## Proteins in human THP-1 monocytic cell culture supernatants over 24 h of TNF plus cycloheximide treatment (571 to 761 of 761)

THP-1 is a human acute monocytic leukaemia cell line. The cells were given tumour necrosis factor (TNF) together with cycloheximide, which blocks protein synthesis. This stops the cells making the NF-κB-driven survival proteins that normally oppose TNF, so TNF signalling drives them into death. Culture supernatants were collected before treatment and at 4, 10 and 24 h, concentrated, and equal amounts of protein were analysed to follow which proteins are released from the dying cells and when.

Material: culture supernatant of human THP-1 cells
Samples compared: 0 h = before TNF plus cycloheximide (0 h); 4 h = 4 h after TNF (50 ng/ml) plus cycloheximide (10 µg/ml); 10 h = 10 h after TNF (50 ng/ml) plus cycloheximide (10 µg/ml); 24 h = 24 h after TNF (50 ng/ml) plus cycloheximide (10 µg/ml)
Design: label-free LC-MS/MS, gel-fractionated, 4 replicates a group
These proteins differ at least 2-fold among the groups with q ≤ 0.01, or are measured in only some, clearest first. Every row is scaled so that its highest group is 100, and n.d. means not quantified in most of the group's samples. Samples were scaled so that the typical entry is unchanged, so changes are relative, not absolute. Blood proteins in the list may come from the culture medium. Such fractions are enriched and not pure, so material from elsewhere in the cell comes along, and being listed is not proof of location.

Gene	0 h	4 h	10 h	24 h
NME1	35	48	100	31
ABCA10	n.d.	100	30	n.d.
NPEPPS	100	92	88	47
GTF2I	56	40	76	100
HMGB1	45	39	100	49
PLCG2	48	68	61	100
USP48	100	37	n.d.	n.d.
PSMC6	100	66	46	47
ADSL	44	50	57	100
VAMP7	44	49	47	100
AGA	100	59	50	49
TSFM	74	100	55	39
LGALS9/LGALS9C/LGALS9B	73	56	42	100
GNA11/GNA14	34	98	100	57
RCN2	100	41	n.d.	n.d.
DDX1	32	49	37	100
VAT1	44	76	100	37
GSTK1	46	100	64	37
VPS35	42	58	100	85
CWF19L1	n.d.	n.d.	39	100
CPSF7	54	38	55	100
RAB31	n.d.	79	100	33
HMBS	71	49	43	100
COPS3	71	50	47	100
PTPN6	39	44	65	100
ATP5PO	n.d.	77	100	27
SAR1A	48	87	100	55
DOCK10	37	100	100	44
CPSF1	49	34	53	100
NAPG	52	100	70	44
ISYNA1	58	48	52	100
RTCA	79	100	86	47
CSTB	38	74	95	100
ADGRE5	52	39	100	47
TUBA1A	100	48	44	38
RAD21	35	n.d.	n.d.	100
AP2A1	47	50	43	100
MYO1F	54	100	80	41
CHCHD2/CHCHD2P9	100	74	59	44
PRKAR2A	57	52	41	100
SRSF7	65	43	54	100
PLIN3	100	66	45	61
ACAA1	100	79	57	36
NASP	100	50	59	68
GGH	100	62	49	52
PPP2R2A	100	43	50	77
FTO	n.d.	n.d.	41	100
RNASET2	100	65	66	47
SEPTIN11	58	45	36	100
CRYZL1	100	69	37	85
CYFIP1	49	85	97	100
EXOSC2	100	44	52	89
TRIM28	100	41	82	47
BLMH	100	50	42	39
ADISSP	52	62	45	100
G6PD	50	82	88	100
FANCI	100	66	45	37
COTL1	36	80	100	74
GNAQ	n.d.	100	60	38
KIF23	83	90	100	39
UBE2V1	44	51	63	100
BCLAF1	43	47	64	100
YBX1	100	68	62	45
CNDP2	56	42	49	100
RET	47	100	63	94
MCM6	100	50	68	65
DYNLT1	100	72	50	40
CHRAC1	52	43	50	100
HDHD2	40	38	57	100
PFKP	64	40	100	46
COMMD2	56	100	37	65
RAB7A	45	89	100	87
PPCS	55	60	100	36
DYNLRB1/DYNLRB2	63	67	40	100
PSMD1	100	85	82	45
HDGFL2	38	n.d.	79	100
NT5C2	47	37	52	100
TAGLN2	48	64	100	63
U2AF2	55	48	53	100
AHCY	100	91	87	49
RFC3	100	72	n.d.	38
RFK	100	77	37	41
PPM1G	n.d.	46	100	89
ADK	100	75	66	50
PDCD5	71	55	48	100
BCAM	n.d.	n.d.	100	42
RRM2	39	51	43	100
ARL1	n.d.	71	100	42
FARSB	n.d.	47	100	47
CYCS	46	45	90	100
NPM1	76	50	62	100
LIMD2	84	100	92	41
ARF6	46	100	94	69
SSB	100	50	59	69
ARHGAP1	65	43	55	100
TPRKB	100	50	47	64
ARPC5	80	100	87	45
EVL	41	60	68	100
MDP1	79	61	40	100
CDC42	46	100	73	85
SNX3	100	100	78	44
ECHDC1	59	69	49	100
ASF1A	96	51	50	100
POLR2G	54	54	41	100
CTSA	94	88	100	41
S100A9	100	53	48	55
NRDC	49	67	68	100
COPS8	84	55	46	100
IPO4	100	99	48	91
SEPTIN6	42	45	48	100
FOCAD	45	n.d.	n.d.	100
PPIF	100	64	48	42
RPL18A	71	93	100	49
RABIF	100	n.d.	n.d.	45
TOP2A	87	44	100	94
POLR2B	68	47	58	100
STK26/STK25	43	65	85	100
GRN	100	77	43	60
ARHGAP45	44	100	84	68
RALY	69	100	68	44
NUDT21	72	48	56	100
S100A11	48	55	46	100
PLRG1	49	51	100	89
LARP7	53	49	54	100
MKI67	n.d.	n.d.	49	100
TOP1	48	52	100	62
BASP1	48	78	100	49
DYNC1I2	44	67	100	65
MPST	100	91	73	49
RAB1B	45	100	90	83
PARVG	76	100	48	52
FAM98B	100	67	n.d.	49
SDF2L1	46	100	88	55
DARS1	53	69	100	48
AK3	100	80	45	76
ATP5MK	46	94	100	85
NCAPG	78	100	68	46
DDX17	50	50	65	100
CMPK1	48	100	72	50
TNFAIP8L2	86	100	47	63
TRMT112	84	71	100	50
SYNE1	n.d.	64	100	n.d.
COMMD1	49	76	47	100
CSNK2A2	74	53	49	100
TNFAIP8	50	100	69	52
ECHS1	100	65	59	50
VAMP8	n.d.	98	100	47
RRBP1	100	86	85	50
PSMG4	77	65	49	100
EXOSC4	94	50	100	95
ARID1A	n.d.	n.d.	57	100
MTA2	52	n.d.	51	100
CENPE	n.d.	100	49	n.d.
GLS	n.d.	n.d.	81	100
RPL24	n.d.	83	100	n.d.
VTI1A	n.d.	n.d.	58	100
AK1	n.d.	80	100	46
CYB5R3	n.d.	86	100	55
ARF5	n.d.	66	100	60
LAMP2	n.d.	100	93	62
DMD	n.d.	100	58	n.d.
DNAH8	100	60	n.d.	82
RPTOR	n.d.	n.d.	100	52
TIMP1	n.d.	100	65	n.d.
MYH14	n.d.	73	100	n.d.
COX4I1	n.d.	100	87	69
MDK	n.d.	100	73	n.d.
FAM199X	n.d.	n.d.	76	100
DTYMK	n.d.	100	74	n.d.
RPL28	n.d.	72	100	n.d.
RPL35	n.d.	78	100	n.d.
RBM26	n.d.	n.d.	70	100
CLTA	n.d.	76	100	n.d.
DENND10P1/DENND10	n.d.	100	76	n.d.
PPID	n.d.	100	85	n.d.
EEF1E1	n.d.	84	100	n.d.
RPS9	n.d.	85	100	n.d.
RPL7	n.d.	91	100	n.d.
TMA7	n.d.	88	100	n.d.
FLOT2	n.d.	88	100	91
RALA	n.d.	100	90	n.d.
TUBB4A	n.d.	100	91	n.d.
RPS23	n.d.	94	100	n.d.
GNG5	n.d.	100	96	n.d.
CROCC	n.d.	100	96	n.d.
CD63	n.d.	100	97	n.d.
ATP5F1D	n.d.	100	100	n.d.
RTN4	n.d.	n.d.	100	n.d.
MOB1A/MOB1B	n.d.	n.d.	100	n.d.
CBR3	n.d.	n.d.	n.d.	100
RPL27A	n.d.	n.d.	100	n.d.